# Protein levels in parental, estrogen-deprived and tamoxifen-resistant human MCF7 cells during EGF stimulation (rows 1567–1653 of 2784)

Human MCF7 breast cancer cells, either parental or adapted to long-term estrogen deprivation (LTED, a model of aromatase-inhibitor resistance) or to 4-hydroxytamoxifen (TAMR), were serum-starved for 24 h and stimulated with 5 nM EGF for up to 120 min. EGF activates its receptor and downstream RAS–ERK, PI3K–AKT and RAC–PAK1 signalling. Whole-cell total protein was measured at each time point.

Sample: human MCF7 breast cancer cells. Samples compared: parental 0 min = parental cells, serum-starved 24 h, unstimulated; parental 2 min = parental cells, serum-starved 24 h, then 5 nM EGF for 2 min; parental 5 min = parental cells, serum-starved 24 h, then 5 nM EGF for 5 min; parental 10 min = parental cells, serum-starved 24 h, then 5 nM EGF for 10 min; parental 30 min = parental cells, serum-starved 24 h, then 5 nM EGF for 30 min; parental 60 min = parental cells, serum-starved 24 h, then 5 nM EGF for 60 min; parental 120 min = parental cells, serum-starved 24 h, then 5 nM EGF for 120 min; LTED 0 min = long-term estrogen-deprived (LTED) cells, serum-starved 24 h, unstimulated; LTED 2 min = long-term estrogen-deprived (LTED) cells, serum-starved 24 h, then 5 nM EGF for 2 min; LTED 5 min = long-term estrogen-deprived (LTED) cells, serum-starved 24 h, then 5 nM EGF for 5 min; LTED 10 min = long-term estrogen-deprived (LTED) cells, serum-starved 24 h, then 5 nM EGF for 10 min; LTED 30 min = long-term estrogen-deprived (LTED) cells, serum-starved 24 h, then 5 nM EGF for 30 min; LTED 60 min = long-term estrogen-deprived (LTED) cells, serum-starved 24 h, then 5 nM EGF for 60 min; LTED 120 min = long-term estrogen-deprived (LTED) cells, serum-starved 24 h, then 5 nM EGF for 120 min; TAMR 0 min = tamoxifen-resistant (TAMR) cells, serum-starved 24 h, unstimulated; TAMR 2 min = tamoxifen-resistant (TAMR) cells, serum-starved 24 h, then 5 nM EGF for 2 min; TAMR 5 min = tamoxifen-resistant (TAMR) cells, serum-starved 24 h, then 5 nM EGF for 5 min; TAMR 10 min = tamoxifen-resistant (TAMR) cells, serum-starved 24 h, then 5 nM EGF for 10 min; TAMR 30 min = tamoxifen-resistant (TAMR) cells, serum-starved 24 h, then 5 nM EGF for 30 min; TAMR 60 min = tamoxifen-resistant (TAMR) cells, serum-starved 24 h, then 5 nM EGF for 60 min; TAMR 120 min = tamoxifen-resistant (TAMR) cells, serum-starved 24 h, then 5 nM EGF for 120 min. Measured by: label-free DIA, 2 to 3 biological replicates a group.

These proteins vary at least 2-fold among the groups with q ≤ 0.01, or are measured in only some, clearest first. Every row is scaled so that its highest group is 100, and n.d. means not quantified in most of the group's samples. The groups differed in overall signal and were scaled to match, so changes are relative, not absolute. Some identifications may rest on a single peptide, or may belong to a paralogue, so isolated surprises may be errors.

| Symbol | parental 0 min | parental 2 min | parental 5 min | parental 10 min | parental 30 min | parental 60 min | parental 120 min | LTED 0 min | LTED 2 min | LTED 5 min | LTED 10 min | LTED 30 min | LTED 60 min | LTED 120 min | TAMR 0 min | TAMR 2 min | TAMR 5 min | TAMR 10 min | TAMR 30 min | TAMR 60 min | TAMR 120 min |
| --- | --- | --- | --- | --- | --- | --- | --- | --- | --- | --- | --- | --- | --- | --- | --- | --- | --- | --- | --- | --- | --- |
| FAM184A | 32 | 42 | 39 | 31 | 44 | 52 | 34 | 42 | 14 | 25 | n.d. | 53 | n.d. | 66 | 100 | 79 | 75 | 66 | 73 | 62 | 73 |
| PHTF2 | 73 | 78 | 77 | 75 | 77 | 83 | 85 | n.d. | 32 | 29 | n.d. | n.d. | n.d. | 29 | 79 | 92 | 92 | 92 | 86 | 89 | 100 |
| SEC61G | 50 | 48 | 54 | 48 | 47 | 49 | 45 | 94 | 90 | 85 | 93 | 100 | 97 | 86 | 76 | 72 | 64 | 72 | 81 | 65 | 59 |
| GOLM2 | 58 | 59 | 54 | 48 | 52 | 58 | 56 | 79 | 91 | 91 | 85 | 88 | 84 | 91 | 98 | 96 | 100 | 90 | 88 | 86 | 94 |
| HK1 | 54 | 53 | 53 | 53 | 52 | 50 | 43 | 79 | 74 | 69 | 70 | 74 | 76 | 68 | 86 | 100 | 100 | 83 | 93 | 95 | 86 |
| MTA3 | 98 | 89 | 97 | 99 | 99 | 98 | 100 | 48 | 49 | 53 | 49 | 52 | 50 | 47 | 62 | 72 | 73 | 64 | 69 | 67 | 67 |
| CORO1C | 83 | 76 | 80 | 77 | 79 | 76 | 76 | 52 | 50 | 48 | 49 | 51 | 44 | 42 | 97 | 93 | 82 | 100 | 98 | 91 | 93 |
| LGALSL | 95 | 92 | 96 | 87 | 96 | 90 | 100 | 82 | 82 | 78 | 82 | 81 | 75 | 78 | 48 | 39 | 34 | 35 | 37 | 45 | 49 |
| CDC25C | 96 | 100 | 95 | 99 | 91 | 91 | 96 | 78 | 79 | 77 | 74 | 77 | 86 | 79 | 52 | 49 | 43 | 50 | 45 | 39 | 45 |
| SLC12A9 | 47 | 49 | 55 | 52 | 50 | 46 | 50 | 90 | 94 | 95 | 96 | 90 | 100 | 92 | 44 | 44 | 48 | 44 | 52 | 43 | 49 |
| PMS2CL | 84 | 100 | 78 | 79 | 99 | 67 | 73 | 36 | 26 | 33 | 33 | 46 | 71 | 73 | n.d. | 7 | n.d. | n.d. | n.d. | n.d. | 27 |
| HOXC11 | n.d. | 53 | n.d. | n.d. | 43 | n.d. | 46 | n.d. | 17 | 11 | 10 | n.d. | 13 | 35 | 100 | 76 | 66 | 56 | 58 | 57 | 72 |
| BAD | 57 | 53 | 49 | 51 | 49 | 51 | 51 | 80 | 86 | 81 | 74 | 79 | 74 | 76 | 99 | 100 | 97 | 87 | 87 | 94 | 93 |
| TRIM3 | 99 | 100 | 92 | 96 | 98 | 93 | 100 | 71 | 71 | 60 | 61 | 59 | 57 | 63 | 47 | 40 | 47 | 44 | 44 | 53 | 45 |
| PJA2 | 91 | 94 | 97 | 100 | 81 | 89 | 97 | 95 | 21 | 67 | 62 | 70 | 68 | 93 | 34 | 39 | 47 | 35 | n.d. | n.d. | 44 |
| AURKAIP1 | 98 | 98 | 100 | 99 | 98 | 96 | 74 | 21 | 45 | 53 | 58 | 50 | 66 | 62 | 93 | 90 | 76 | 85 | 70 | 87 | 80 |
| SORT1 | 73 | 75 | 74 | 74 | 73 | 68 | 67 | 55 | 53 | 48 | 51 | 49 | 51 | 49 | 90 | 100 | 96 | 95 | 96 | 88 | 95 |
| CIB1 | 52 | 53 | 53 | 58 | 59 | 53 | 50 | 84 | 100 | 85 | 95 | 91 | 90 | 94 | 48 | 38 | 55 | 40 | 49 | 43 | 42 |
| LRIF1 | 96 | 100 | 97 | 99 | 93 | 92 | 100 | 67 | 73 | 58 | 60 | 62 | 67 | 66 | 56 | 44 | 64 | 43 | 46 | 39 | 49 |
| TTPAL | 59 | 59 | 60 | 53 | 59 | 62 | 59 | 71 | 84 | 100 | 93 | 94 | 96 | 91 | 45 | 44 | 40 | 48 | 48 | 45 | 45 |
| COX19 | 94 | 91 | 91 | 90 | 100 | 95 | 86 | 44 | 44 | 39 | 46 | 41 | 40 | 41 | 68 | 81 | 84 | 71 | 68 | 72 | 79 |
| HFE | 48 | 42 | 43 | 42 | 43 | 26 | 39 | n.d. | n.d. | 31 | 21 | n.d. | 26 | 21 | 63 | 70 | 100 | 75 | 60 | 36 | 64 |
| MRS2 | 54 | 45 | 48 | 51 | 48 | 50 | 45 | 34 | 42 | 40 | 31 | 50 | 34 | 40 | 88 | 100 | 93 | 81 | 79 | 83 | 78 |
| MAGIX | 78 | 90 | 89 | 100 | 95 | 66 | 72 | 33 | 81 | 38 | 45 | 41 | 48 | 58 | n.d. | n.d. | n.d. | 12 | n.d. | n.d. | n.d. |
| RAB25 | 93 | 82 | 100 | 100 | 96 | 98 | 98 | 92 | 94 | 80 | 81 | 90 | 82 | 67 | 48 | 37 | 45 | 42 | 36 | 39 | 43 |
| FOXA1 | 67 | 71 | 59 | 61 | 61 | 60 | 66 | 74 | 76 | 88 | 86 | 80 | 86 | 100 | 42 | 38 | 57 | 36 | 38 | 29 | 41 |
| ALG2 | 58 | 55 | 56 | 58 | 56 | 60 | 54 | 57 | 53 | 55 | 55 | 59 | 61 | 50 | 87 | 98 | 99 | 95 | 100 | 98 | 88 |
| PTRHD1 | 89 | 91 | 100 | 81 | 91 | 90 | 89 | 47 | 51 | 45 | 44 | 54 | 46 | 42 | 84 | 74 | 81 | 74 | 78 | 73 | 82 |
| ATP5F1D | 40 | 43 | 49 | 38 | 43 | 45 | 41 | 63 | 58 | 57 | 53 | 58 | 55 | 52 | 98 | 87 | 100 | 82 | 87 | 82 | 88 |
| MIF4GD | 89 | 98 | 96 | 92 | 97 | 99 | 100 | 77 | 77 | 70 | 76 | 78 | 74 | 64 | 42 | 47 | 47 | 43 | 44 | 44 | 47 |
| TAP1 | 34 | 35 | 38 | 34 | 37 | 33 | 36 | n.d. | n.d. | n.d. | n.d. | n.d. | n.d. | n.d. | 66 | 85 | 100 | 92 | 89 | 75 | 85 |
| SLC5A3 | 40 | 39 | 37 | 39 | 40 | 45 | 37 | 31 | 36 | 39 | 39 | 35 | 41 | 33 | 69 | 73 | 100 | 88 | 86 | 80 | 90 |
| B3GLCT | 45 | 46 | 42 | 36 | 42 | 42 | 38 | 72 | 75 | 66 | 67 | 78 | 71 | 75 | 90 | 92 | 100 | 81 | 89 | 85 | 81 |
| CDC34 | 53 | 50 | 50 | 51 | 53 | 53 | 58 | 100 | 94 | 95 | 91 | 86 | 96 | 93 | 60 | 56 | 46 | 55 | 59 | 63 | 60 |
| RAPGEF1 | 41 | 42 | 42 | 36 | 44 | 34 | 33 | 87 | 68 | 100 | 87 | 85 | 89 | 88 | 89 | 80 | 67 | 85 | 81 | 77 | 85 |
| PGRMC1 | 51 | 54 | 53 | 49 | 48 | 50 | 49 | 72 | 72 | 74 | 72 | 69 | 70 | 71 | 99 | 97 | 100 | 93 | 98 | 93 | 94 |
| TTL | 29 | 31 | 27 | 31 | 26 | 29 | 28 | 25 | 100 | 31 | 35 | 29 | 28 | 28 | 18 | 14 | n.d. | 10 | 14 | 18 | n.d. |
| ACYP2 | 50 | 48 | 49 | 46 | 45 | 51 | 50 | 96 | 99 | 99 | 100 | 94 | 90 | 98 | 53 | 46 | 47 | 52 | 54 | 59 | 53 |
| AMD1 | 35 | 31 | 40 | 30 | 32 | 42 | 41 | n.d. | n.d. | n.d. | n.d. | n.d. | n.d. | n.d. | 100 | 71 | 56 | 90 | 95 | 94 | 91 |
| ZWILCH | 68 | 70 | 65 | 72 | 71 | 62 | 75 | 99 | 92 | 92 | 100 | 92 | 97 | 92 | 40 | 49 | 51 | 50 | 55 | 52 | 47 |
| HEMK2 | 68 | 70 | 72 | 75 | 71 | 72 | 70 | 94 | 97 | 92 | 96 | 92 | 95 | 100 | 59 | 48 | 49 | 52 | 54 | 54 | 50 |
| BLOC1S5 | 77 | 76 | 77 | 74 | 74 | 68 | 75 | 100 | 98 | 94 | 95 | 94 | 88 | 86 | 56 | 54 | 51 | 56 | 52 | 46 | 52 |
| LYSMD1 | 89 | 75 | 88 | 84 | 84 | 100 | 81 | n.d. | n.d. | n.d. | 25 | n.d. | n.d. | n.d. | 74 | 65 | 76 | 59 | 67 | 71 | 70 |
| ADSS1 | 74 | 73 | 72 | 68 | 69 | 83 | 77 | 100 | 74 | 63 | 53 | 71 | 77 | 72 | n.d. | n.d. | 20 | 24 | n.d. | n.d. | n.d. |
| ZNF768 | 52 | 55 | 51 | 53 | 55 | 49 | 50 | 100 | 96 | 83 | 90 | 76 | 73 | 87 | 34 | 34 | 47 | 31 | 32 | 35 | 40 |
| KHK | 82 | 100 | 91 | 90 | 92 | 85 | 82 | 19 | 17 | 40 | 30 | 44 | 19 | 31 | 39 | 45 | 42 | 47 | 39 | 49 | 48 |
| PTP4A1 | 83 | 87 | 91 | 92 | 94 | 100 | 91 | 47 | 41 | 44 | 47 | 45 | 46 | 44 | 74 | 79 | 84 | 82 | 79 | 73 | 83 |
| NUSAP1 | 41 | 46 | 43 | 42 | 38 | 42 | 46 | 66 | 73 | 69 | 71 | 64 | 64 | 75 | 100 | 88 | 55 | 91 | 87 | 85 | 83 |
| GGCX | 87 | 87 | 92 | 90 | 90 | 94 | 100 | 67 | 69 | 71 | 70 | 72 | 70 | 68 | 44 | 48 | 58 | 49 | 50 | 35 | 40 |
| DGUOK | 48 | 40 | 38 | 41 | 37 | 39 | 34 | 71 | 80 | 100 | 82 | 92 | 93 | 85 | 58 | 68 | 62 | 53 | 66 | 81 | 60 |
| CARM1 | 75 | 67 | 80 | 76 | 77 | 75 | 81 | 58 | 57 | 56 | 55 | 57 | 54 | 49 | 100 | 91 | 92 | 99 | 95 | 98 | 95 |
| QDPR | 52 | 51 | 54 | 53 | 50 | 57 | 53 | 81 | 71 | 77 | 80 | 75 | 78 | 78 | 95 | 95 | 83 | 100 | 97 | 95 | 96 |
| RILPL2 | n.d. | n.d. | n.d. | n.d. | n.d. | n.d. | n.d. | 34 | 26 | 27 | 30 | 34 | 21 | 33 | 57 | 60 | 80 | 100 | 98 | 98 | 100 |
| FAM193B | 100 | 99 | 99 | 87 | 76 | 87 | 86 | n.d. | 67 | 7 | 60 | 75 | 67 | 63 | 97 | 70 | 99 | 98 | 71 | n.d. | 87 |
| AGRN | 73 | 81 | 81 | 90 | 92 | 96 | 100 | 62 | 55 | 57 | 61 | 67 | 61 | 62 | 35 | 37 | 46 | 37 | 48 | 35 | 45 |
| PTMS | 35 | 33 | 24 | 26 | 26 | 25 | 26 | 32 | 32 | 28 | 27 | 32 | 25 | 22 | 99 | 92 | 100 | 83 | 76 | 72 | 76 |
| ARF6 | 62 | 69 | 72 | 65 | 71 | 63 | 61 | 94 | 100 | 93 | 95 | 95 | 97 | 92 | 49 | 48 | 48 | 52 | 51 | 50 | 49 |
| HSPD1 | 50 | 50 | 50 | 54 | 54 | 52 | 49 | 52 | 51 | 49 | 51 | 44 | 50 | 49 | 93 | 100 | 85 | 83 | 85 | 93 | 85 |
| ZNF8 | 71 | 100 | 62 | 71 | 53 | 59 | 55 | n.d. | n.d. | n.d. | n.d. | n.d. | n.d. | n.d. | 9 | 7 | 18 | n.d. | 70 | 55 | n.d. |
| NOL8 | 72 | 73 | 73 | 75 | 65 | 67 | 66 | 44 | 49 | 47 | 46 | 47 | 45 | 48 | 100 | 98 | 85 | 93 | 89 | 85 | 86 |
| LMF2 | 57 | 50 | 51 | 47 | 50 | 46 | 47 | 93 | 96 | 90 | 84 | 100 | 92 | 81 | 65 | 72 | 79 | 71 | 70 | 75 | 68 |
| AGPAT1 | 38 | 42 | 43 | 33 | 38 | 36 | 39 | 12 | 47 | 48 | 46 | 49 | 41 | 43 | 72 | 86 | 100 | 78 | 71 | 74 | 77 |
| NMNAT3 | 87 | 96 | 90 | 100 | 92 | 89 | 100 | 50 | 53 | 64 | 73 | 68 | 68 | 77 | 31 | 31 | 42 | 38 | 37 | 39 | 32 |
| BLOC1S6 | 67 | 67 | 62 | 58 | 67 | 65 | 60 | 82 | 100 | 80 | 88 | 88 | 88 | 85 | 38 | 36 | 43 | 34 | 41 | 40 | 39 |
| VPS54 | 62 | 64 | 76 | 74 | 75 | 63 | 82 | n.d. | 34 | 48 | n.d. | n.d. | 53 | 47 | 88 | 88 | 94 | 90 | 100 | 97 | 86 |
| ESPL1 | 61 | 53 | 57 | 57 | 65 | 59 | 65 | 85 | 91 | 100 | 97 | 98 | 90 | 92 | 41 | 52 | 31 | 53 | 49 | 49 | 51 |
| ARL8A | 56 | 50 | 58 | 59 | 57 | 54 | 55 | 46 | 43 | 48 | 47 | 50 | 50 | 41 | 95 | 89 | 90 | 94 | 100 | 92 | 87 |
| CRAT | 50 | 63 | 50 | 43 | 42 | 42 | 46 | 30 | n.d. | 26 | 34 | 28 | 31 | 23 | 88 | 92 | 100 | 93 | 75 | 67 | 93 |
| STK32C | 50 | 61 | 58 | 57 | 58 | 46 | 44 | 70 | 90 | 100 | 95 | 94 | 100 | 86 | 44 | 30 | 36 | 42 | 43 | 33 | 37 |
| TTC5 | 75 | 73 | 71 | 75 | 78 | 78 | 74 | 100 | 92 | 100 | 98 | 93 | 97 | 96 | 57 | 54 | 50 | 56 | 53 | 53 | 55 |
| GALNT12 | 43 | 37 | 34 | 36 | 37 | 39 | 34 | 71 | 87 | 98 | 77 | 83 | 100 | 86 | 42 | 34 | 37 | 35 | 42 | 38 | 35 |
| SNX19 | 49 | 43 | 52 | 43 | 33 | 25 | 51 | n.d. | n.d. | n.d. | n.d. | 6 | n.d. | n.d. | 52 | 57 | 100 | 82 | 73 | 74 | 82 |
| C6orf132 | 94 | 97 | 94 | 93 | 89 | 99 | 100 | 40 | 47 | 52 | 51 | 56 | 46 | 50 | 45 | 40 | 36 | 31 | 40 | 36 | 37 |
| RNF2 | 74 | 85 | 78 | 75 | 82 | 77 | 73 | 100 | 97 | 99 | 94 | 93 | 93 | 98 | 49 | 61 | 57 | 53 | 52 | 51 | 53 |
| ELMOD2 | 58 | 63 | 65 | 69 | 65 | 66 | 65 | 100 | 93 | 91 | 85 | 92 | 84 | 84 | 46 | 48 | 59 | 52 | 47 | 49 | 50 |
| UBE2E1 | 41 | 32 | 35 | 33 | 43 | 46 | 42 | 23 | 98 | 77 | 73 | 89 | 100 | 64 | 61 | 72 | 63 | 57 | 62 | 65 | 72 |
| CD59 | 85 | 95 | 77 | 97 | 100 | 87 | 82 | 50 | 44 | 46 | 38 | 42 | 38 | 36 | 67 | 58 | 69 | 53 | 54 | 58 | 50 |
| SERF2 | 89 | 100 | 94 | 85 | 99 | 59 | 83 | 59 | 65 | 61 | 65 | 67 | 51 | 62 | 24 | 26 | 46 | 24 | 23 | 30 | 26 |
| CLIC4 | 53 | 57 | 61 | 52 | 57 | 60 | 58 | 98 | 92 | 93 | 97 | 98 | 96 | 100 | 54 | 48 | 53 | 54 | 55 | 57 | 53 |
| TOB1 | 66 | 81 | 78 | 73 | 84 | 100 | 66 | 96 | 45 | 67 | 58 | 60 | 92 | 68 | 26 | 25 | 52 | 30 | 37 | 47 | 38 |
| ZNF22 | 42 | 41 | 40 | 35 | 47 | 36 | 44 | 87 | 82 | 70 | 77 | 72 | 70 | 100 | 39 | 35 | 41 | 36 | 35 | 37 | 37 |
| KBTBD2 | 49 | 48 | 50 | 44 | 52 | 49 | 50 | 88 | 82 | 85 | 90 | 99 | 100 | 83 | 53 | 47 | 42 | 47 | 51 | 56 | 44 |
| SMIM12 | 27 | 30 | 30 | 29 | 27 | 22 | 32 | 100 | 47 | 45 | 43 | 47 | 43 | 41 | 28 | 25 | 28 | 27 | 25 | 24 | 26 |
| PLEKHA3 | 23 | 27 | 31 | 28 | 28 | 26 | 30 | 100 | 54 | 44 | 48 | 47 | 50 | 45 | 49 | 54 | 53 | 59 | 55 | 61 | 47 |
| SPIRE2 | 25 | 23 | 37 | 37 | n.d. | n.d. | 35 | n.d. | n.d. | 31 | 30 | n.d. | 35 | n.d. | 78 | 62 | 77 | 85 | 100 | 66 | 75 |
| PARVB | 90 | 84 | 100 | 90 | 97 | 93 | 90 | 48 | 51 | 52 | 45 | 46 | 46 | 53 | 34 | 39 | 33 | 39 | 38 | 38 | 38 |
| SLC39A7 | 41 | 51 | 43 | 42 | 45 | 44 | 40 | 61 | 62 | 58 | 55 | 61 | 50 | 54 | 100 | 90 | 91 | 95 | 84 | 70 | 86 |